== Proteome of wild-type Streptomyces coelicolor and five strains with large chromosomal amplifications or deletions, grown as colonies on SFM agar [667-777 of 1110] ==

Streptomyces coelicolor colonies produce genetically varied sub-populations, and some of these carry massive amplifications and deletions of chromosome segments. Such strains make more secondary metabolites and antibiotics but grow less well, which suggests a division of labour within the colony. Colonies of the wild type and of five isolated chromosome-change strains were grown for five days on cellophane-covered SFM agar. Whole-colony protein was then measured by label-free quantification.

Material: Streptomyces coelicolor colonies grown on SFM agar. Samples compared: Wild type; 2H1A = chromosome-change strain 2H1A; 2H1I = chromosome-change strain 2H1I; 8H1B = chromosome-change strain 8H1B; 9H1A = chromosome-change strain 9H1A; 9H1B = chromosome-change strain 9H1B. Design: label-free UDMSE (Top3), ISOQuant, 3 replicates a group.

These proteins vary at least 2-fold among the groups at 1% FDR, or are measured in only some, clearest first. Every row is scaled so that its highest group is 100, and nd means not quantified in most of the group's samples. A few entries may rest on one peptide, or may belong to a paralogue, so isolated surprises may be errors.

Nudix hydrolase domain-containing protein (SCO3918): Wild type = 34, 2H1A = 71, 2H1I = 70, 8H1B = 100, 9H1A = 74, 9H1B = 86; Phosphoribosylaminoimidazole-succinocarboxamide synthase (purC): Wild type = 42, 2H1A = 55, 2H1I = 100, 8H1B = 54, 9H1A = 63, 9H1B = 54; 2-dehydropantoate 2-reductase (SCO0462): Wild type = 44, 2H1A = 59, 2H1I = 100, 8H1B = 66, 9H1A = 79, 9H1B = 63; Acetyl-coenzyme A synthetase (SCO6195): Wild type = 100, 2H1A = 56, 2H1I = 33, 8H1B = 42, 9H1A = 64, 9H1B = 52; Co-chaperone DjlA N-terminal domain-containing protein (SCO7481): Wild type = 100, 2H1A = 22, 2H1I = nd, 8H1B = nd, 9H1A = nd, 9H1B = nd; DNA-binding protein (SCO0174): Wild type = nd, 2H1A = nd, 2H1I = 31, 8H1B = 92, 9H1A = nd, 9H1B = 100; ABC transporter ATP-binding protein (SCO1806): Wild type = 85, 2H1A = 100, 2H1I = 46, 8H1B = 82, 9H1A = 46, 9H1B = 79; Secreted protein (SCO1138): Wild type = 32, 2H1A = 27, 2H1I = 100, 8H1B = 36, 9H1A = 79, 9H1B = 44; Secreted protein (SCO3966): Wild type = 100, 2H1A = 44, 2H1I = nd, 8H1B = 22, 9H1A = nd, 9H1B = 42; Decarboxylase (SCO3871): Wild type = 73, 2H1A = 73, 2H1I = 34, 8H1B = 100, 9H1A = 28, 9H1B = 96; Oxidoreductase (SCO6829): Wild type = 30, 2H1A = 27, 2H1I = 100, 8H1B = 28, 9H1A = 98, 9H1B = 46; SCO1461: Wild type = 34, 2H1A = 14, 2H1I = 41, 8H1B = 42, 9H1A = 100, 9H1B = 35; Class I SAM-dependent methyltransferase (SCO4872): Wild type = 85, 2H1A = 68, 2H1I = 36, 8H1B = 100, 9H1A = 38, 9H1B = 95; Hydrolase TatD (SCO3239): Wild type = nd, 2H1A = nd, 2H1I = 100, 8H1B = 27, 9H1A = 36, 9H1B = 24; Cellulose-binding protein (SCO5396): Wild type = 100, 2H1A = 73, 2H1I = 45, 8H1B = 40, 9H1A = 39, 9H1B = 44; FHA domain-containing protein (SCO1384): Wild type = 100, 2H1A = 79, 2H1I = 60, 8H1B = 84, 9H1A = 49, 9H1B = 85; Probable aldehyde dehydrogenase (SCO1174): Wild type = 67, 2H1A = 48, 2H1I = 100, 8H1B = 92, 9H1A = 45, 9H1B = 91; Secreted protein (SCO0888): Wild type = 36, 2H1A = 100, 2H1I = 83, 8H1B = 59, 9H1A = 53, 9H1B = 58; SCO5539: Wild type = 100, 2H1A = 78, 2H1I = 42, 8H1B = 81, 9H1A = 44, 9H1B = 85; DhaL domain-containing protein (SCO7072): Wild type = 100, 2H1A = 69, 2H1I = nd, 8H1B = 46, 9H1A = nd, 9H1B = 51; SCO4779: Wild type = 94, 2H1A = 100, 2H1I = 26, 8H1B = 59, 9H1A = 30, 9H1B = 31.
Trypsin-co-occurring domain-containing protein (SCO5268): Wild type = 100, 2H1A = 39, 2H1I = nd, 8H1B = 22, 9H1A = nd, 9H1B = 51; uroporphyrinogen-III C-methyltransferase (SCO3317): Wild type = 26, 2H1A = 39, 2H1I = 100, 8H1B = 40, 9H1A = 84, 9H1B = 36; Lipid/polyisoprenoid-binding YceI-like domain-containing protein (SCO4030): Wild type = 30, 2H1A = 100, 2H1I = 62, 8H1B = 68, 9H1A = 84, 9H1B = 66; SCO6795: Wild type = 100, 2H1A = 54, 2H1I = nd, 8H1B = 36, 9H1A = nd, 9H1B = 36; Phospholipase (SCO7081): Wild type = 100, 2H1A = 81, 2H1I = nd, 8H1B = 32, 9H1A = nd, 9H1B = 70; Molecular chaperone Hsp90 (SCO4331): Wild type = 100, 2H1A = 62, 2H1I = 42, 8H1B = 50, 9H1A = 39, 9H1B = 68; Oligopeptide transport system integral membrane protein (SCO5478): Wild type = 100, 2H1A = 91, 2H1I = 69, 8H1B = 84, 9H1A = 49, 9H1B = 44; TetR-family transcriptional regulator (SCO5170): Wild type = 75, 2H1A = 100, 2H1I = 52, 8H1B = 61, 9H1A = 39, 9H1B = 59; WYL domain-containing protein (SCO1637): Wild type = 100, 2H1A = 74, 2H1I = 28, 8H1B = 26, 9H1A = 42, 9H1B = 44; SCO2792: Wild type = 100, 2H1A = 51, 2H1I = 50, 8H1B = 52, 9H1A = 46, 9H1B = 48; Two component system response regulator (SCO3756): Wild type = 38, 2H1A = 20, 2H1I = 68, 8H1B = 26, 9H1A = 100, 9H1B = 19; Glucose-6-phosphate dehydrogenase assembly protein OpcA (SCO6660): Wild type = 43, 2H1A = 51, 2H1I = 57, 8H1B = 86, 9H1A = 100, 9H1B = 77; Pyridoxamine 5'-phosphate oxidase N-terminal domain-containing protein (SCO0906): Wild type = 100, 2H1A = 85, 2H1I = 54, 8H1B = 86, 9H1A = 40, 9H1B = 83; SCO2451: Wild type = 100, 2H1A = 42, 2H1I = 98, 8H1B = 66, 9H1A = 26, 9H1B = 66; Uncharacterized protein (SCO6019): Wild type = nd, 2H1A = 39, 2H1I = 92, 8H1B = 32, 9H1A = 100, 9H1B = 35; SCO0585: Wild type = 100, 2H1A = 34, 2H1I = nd, 8H1B = 27, 9H1A = nd, 9H1B = 26; SCO2088: Wild type = 100, 2H1A = 73, 2H1I = 51, 8H1B = 80, 9H1A = 44, 9H1B = 88; FAD-dependent oxidoreductase (SCO5857): Wild type = 29, 2H1A = 54, 2H1I = 100, 8H1B = 58, 9H1A = 90, 9H1B = 60; DNA polymerase (SCO6084): Wild type = 34, 2H1A = 72, 2H1I = 92, 8H1B = 66, 9H1A = 67, 9H1B = 100; Putative pterin-4-alpha-carbinolamine dehydratase (SCO6540): Wild type = 100, 2H1A = 93, 2H1I = 38, 8H1B = 88, 9H1A = nd, 9H1B = 83; SCO0217: Wild type = nd, 2H1A = nd, 2H1I = 25, 8H1B = 45, 9H1A = nd, 9H1B = 100.
Prolyl aminopeptidase (SCO0805): Wild type = 34, 2H1A = 44, 2H1I = 100, 8H1B = 42, 9H1A = 90, 9H1B = 43; Trehalase (SCO1777): Wild type = 100, 2H1A = 74, 2H1I = 48, 8H1B = 77, 9H1A = 28, 9H1B = 86; Oxidoreductase (SCO3296): Wild type = 100, 2H1A = 56, 2H1I = 34, 8H1B = 46, 9H1A = 25, 9H1B = 55; Putative polyketide cyclase (SCO5315): Wild type = 100, 2H1A = 43, 2H1I = nd, 8H1B = 52, 9H1A = nd, 9H1B = 64; NAD kinase 2 (nadK2): Wild type = 48, 2H1A = 100, 2H1I = 55, 8H1B = 58, 9H1A = 39, 9H1B = 56; Oxidoreductase (SCO0726): Wild type = 100, 2H1A = 99, 2H1I = 44, 8H1B = 90, 9H1A = 41, 9H1B = 77; ATP /GTP-binding protein (SCO5629): Wild type = 100, 2H1A = 87, 2H1I = 41, 8H1B = 68, 9H1A = 48, 9H1B = 73; Transferase (SCO0393): Wild type = 33, 2H1A = 100, 2H1I = 38, 8H1B = 61, 9H1A = 46, 9H1B = 56; Integral membrane transferase (SCO6752): Wild type = 92, 2H1A = 100, 2H1I = 28, 8H1B = 62, 9H1A = 32, 9H1B = 71; Polyketide synthase (SCO7221): Wild type = 27, 2H1A = 100, 2H1I = nd, 8H1B = nd, 9H1A = nd, 9H1B = nd; Regulator (SCO2192): Wild type = 100, 2H1A = 38, 2H1I = nd, 8H1B = 31, 9H1A = nd, 9H1B = 50; Hydrolase (SCO5172): Wild type = 41, 2H1A = 51, 2H1I = 100, 8H1B = 63, 9H1A = 100, 9H1B = 62; Transcriptional regulator (SCO1839): Wild type = 81, 2H1A = 100, 2H1I = 49, 8H1B = 94, 9H1A = 37, 9H1B = 92; Pyruvate dehydrogenase (Pyruvate oxidase) (SCO7412): Wild type = 39, 2H1A = 100, 2H1I = nd, 8H1B = 59, 9H1A = nd, 9H1B = 48; Glucanase (SCO2838): Wild type = 100, 2H1A = 60, 2H1I = 39, 8H1B = 47, 9H1A = 43, 9H1B = 41; Cupin type-2 domain-containing protein (SCO4689): Wild type = 29, 2H1A = 30, 2H1I = 41, 8H1B = 66, 9H1A = 29, 9H1B = 100; UPF0336 protein SCO4636 (SCO4636): Wild type = 100, 2H1A = 57, 2H1I = 44, 8H1B = 55, 9H1A = 48, 9H1B = 52; Partitioning or sporulation protein (SCO3887): Wild type = 100, 2H1A = 92, 2H1I = 52, 8H1B = 89, 9H1A = 46, 9H1B = 85; Hydrolase (SCO5809): Wild type = 22, 2H1A = 100, 2H1I = 49, 8H1B = 37, 9H1A = 40, 9H1B = 49; SCO4869: Wild type = 44, 2H1A = 71, 2H1I = 94, 8H1B = 67, 9H1A = 100, 9H1B = 71; Xylose transport system permease protein XylH (SCO6011): Wild type = 29, 2H1A = 58, 2H1I = 81, 8H1B = 57, 9H1A = 100, 9H1B = 56.
SCO7008: Wild type = 46, 2H1A = 44, 2H1I = 100, 8H1B = 41, 9H1A = 65, 9H1B = 40; DUF3117 domain-containing protein (SCO5145): Wild type = 76, 2H1A = 63, 2H1I = 49, 8H1B = 63, 9H1A = 40, 9H1B = 100; Deoxyguanosinetriphosphate triphosphohydrolase-like protein (SCO2470): Wild type = 25, 2H1A = 100, 2H1I = 23, 8H1B = 22, 9H1A = 31, 9H1B = 20; UvrABC system protein B (uvrB): Wild type = 44, 2H1A = 99, 2H1I = 79, 8H1B = 92, 9H1A = 75, 9H1B = 100; Acyl-CoA dehydrogenase (SCO1690): Wild type = 26, 2H1A = 45, 2H1I = nd, 8H1B = 37, 9H1A = 100, 9H1B = 38; Secreted esterase (SCO3053): Wild type = 65, 2H1A = 34, 2H1I = 75, 8H1B = 54, 9H1A = 100, 9H1B = 53; Cold shock protein ScoF (scoF): Wild type = 81, 2H1A = 52, 2H1I = 80, 8H1B = 49, 9H1A = 100, 9H1B = 50; Epimerase (SCO0400): Wild type = 44, 2H1A = 100, 2H1I = 47, 8H1B = 78, 9H1A = 59, 9H1B = 81; SCO3829: Wild type = 61, 2H1A = 45, 2H1I = 46, 8H1B = 95, 9H1A = 37, 9H1B = 100; Oxidoreductase (SCO0848): Wild type = 15, 2H1A = 55, 2H1I = 45, 8H1B = 87, 9H1A = 60, 9H1B = 100; DUF1697 domain-containing protein (SCO6092): Wild type = 100, 2H1A = 84, 2H1I = 33, 8H1B = 70, 9H1A = 45, 9H1B = 65; Carboxypeptidase (SCO6131): Wild type = 62, 2H1A = 84, 2H1I = nd, 8H1B = 100, 9H1A = 30, 9H1B = 81; ATP binding protein (SCO4026): Wild type = 100, 2H1A = 58, 2H1I = 51, 8H1B = 38, 9H1A = 49, 9H1B = 33; Broad-specificity linear acyl-CoA dehydrogenase FadE5 (SCO3800): Wild type = 57, 2H1A = 70, 2H1I = 76, 8H1B = 53, 9H1A = 100, 9H1B = 44; MarR-family transcriptional regulator (SCO4961): Wild type = 89, 2H1A = 100, 2H1I = 49, 8H1B = 55, 9H1A = 40, 9H1B = 60; Tetracyclin repressor-like C-terminal group 31 domain-containing protein (SCO1339): Wild type = 100, 2H1A = 47, 2H1I = 51, 8H1B = 28, 9H1A = 39, 9H1B = 47; Regulatory protein (SCO0608): Wild type = 49, 2H1A = 100, 2H1I = 71, 8H1B = 91, 9H1A = 80, 9H1B = 92; DNA ligase 1 (ligA1): Wild type = 53, 2H1A = 79, 2H1I = 100, 8H1B = 84, 9H1A = 36, 9H1B = 83; Transport associated protein (SCO1903): Wild type = 47, 2H1A = 55, 2H1I = 100, 8H1B = 49, 9H1A = 66, 9H1B = 49; Ferritin/DPS domain-containing protein (SCO5756): Wild type = 100, 2H1A = 18, 2H1I = nd, 8H1B = nd, 9H1A = nd, 9H1B = nd; D-amino acid deaminase (SCO4987): Wild type = 100, 2H1A = 49, 2H1I = 36, 8H1B = 49, 9H1A = 28, 9H1B = 62.
Dehydrogenase (SCO1611): Wild type = 100, 2H1A = 66, 2H1I = 32, 8H1B = 68, 9H1A = 35, 9H1B = 70; ABC-type quaternary amine transporter (SCO2931): Wild type = 43, 2H1A = 55, 2H1I = 78, 8H1B = 31, 9H1A = 100, 9H1B = 38; Protease (SCO4157): Wild type = 35, 2H1A = 56, 2H1I = 100, 8H1B = 97, 9H1A = 95, 9H1B = 96; Ribosomal RNA small subunit methyltransferase A (rsmA): Wild type = 86, 2H1A = 100, 2H1I = 41, 8H1B = 84, 9H1A = 48, 9H1B = 79; SCO4958: Wild type = 69, 2H1A = 43, 2H1I = 76, 8H1B = 55, 9H1A = 100, 9H1B = 50; 6,7-dimethyl-8-ribityllumazine synthase (ribH): Wild type = 30, 2H1A = 37, 2H1I = 51, 8H1B = 71, 9H1A = 41, 9H1B = 100; Transcriptional regulatory protein CseB (cseB): Wild type = 58, 2H1A = 83, 2H1I = 100, 8H1B = 32, 9H1A = 86, 9H1B = 59; histidine kinase (SCO1596): Wild type = 58, 2H1A = 100, 2H1I = 46, 8H1B = 40, 9H1A = 35, 9H1B = 53; peptide-methionine (R)-S-oxide reductase (SCO6061): Wild type = 84, 2H1A = 68, 2H1I = 82, 8H1B = 59, 9H1A = 100, 9H1B = 40; SCO5931: Wild type = nd, 2H1A = nd, 2H1I = 35, 8H1B = nd, 9H1A = 100, 9H1B = nd; Oxidoreductase (SCO7319): Wild type = 100, 2H1A = 35, 2H1I = nd, 8H1B = nd, 9H1A = nd, 9H1B = nd; Oxidoreductase (SCO0276): Wild type = 34, 2H1A = 35, 2H1I = 100, 8H1B = 30, 9H1A = 54, 9H1B = 30; SCO0596: Wild type = 56, 2H1A = 65, 2H1I = 40, 8H1B = 76, 9H1A = 43, 9H1B = 100; Phosphocarrier protein HPr (ptsH): Wild type = 48, 2H1A = 74, 2H1I = 54, 8H1B = 85, 9H1A = 44, 9H1B = 100; Transcriptional regulator (SCO0582): Wild type = 71, 2H1A = 100, 2H1I = nd, 8H1B = 57, 9H1A = nd, 9H1B = 41; Transcriptional regulatory protein AfsQ1 (afsQ1): Wild type = 100, 2H1A = 83, 2H1I = 58, 8H1B = 80, 9H1A = 48, 9H1B = 78; Transcriptional regulator (SCO2140): Wild type = 100, 2H1A = 85, 2H1I = 48, 8H1B = 81, 9H1A = 44, 9H1B = 82; Peptide methionine sulfoxide reductase MsrA (msrA): Wild type = 36, 2H1A = 46, 2H1I = 100, 8H1B = 49, 9H1A = 80, 9H1B = 44; SCO2390: Wild type = 100, 2H1A = 80, 2H1I = 43, 8H1B = 89, 9H1A = 50, 9H1B = 77; Oxidoreductase (SCO1088): Wild type = 100, 2H1A = 75, 2H1I = 40, 8H1B = 53, 9H1A = 52, 9H1B = 63; Membrane protein (SCO4242): Wild type = 44, 2H1A = 46, 2H1I = 100, 8H1B = 43, 9H1A = 94, 9H1B = 39.
Secreted protein (SCO5728): Wild type = 58, 2H1A = 50, 2H1I = 100, 8H1B = 37, 9H1A = 80, 9H1B = 36; UPF0309 protein SCO4393 (SCO4393): Wild type = 100, 2H1A = 56, 2H1I = 36, 8H1B = 43, 9H1A = 42, 9H1B = 45; Decarboxylase (SCO6284): Wild type = nd, 2H1A = 34, 2H1I = 57, 8H1B = 100, 9H1A = 59, 9H1B = 84; SCO5774: Wild type = 68, 2H1A = 64, 2H1I = 32, 8H1B = 100, 9H1A = 55, 9H1B = 93; Homoserine kinase (thrB): Wild type = 100, 2H1A = 47, 2H1I = 38, 8H1B = 51, 9H1A = 50, 9H1B = 61; NADH-quinone oxidoreductase subunit D 2 (nuoD2): Wild type = 100, 2H1A = 53, 2H1I = 42, 8H1B = 75, 9H1A = 38, 9H1B = 66.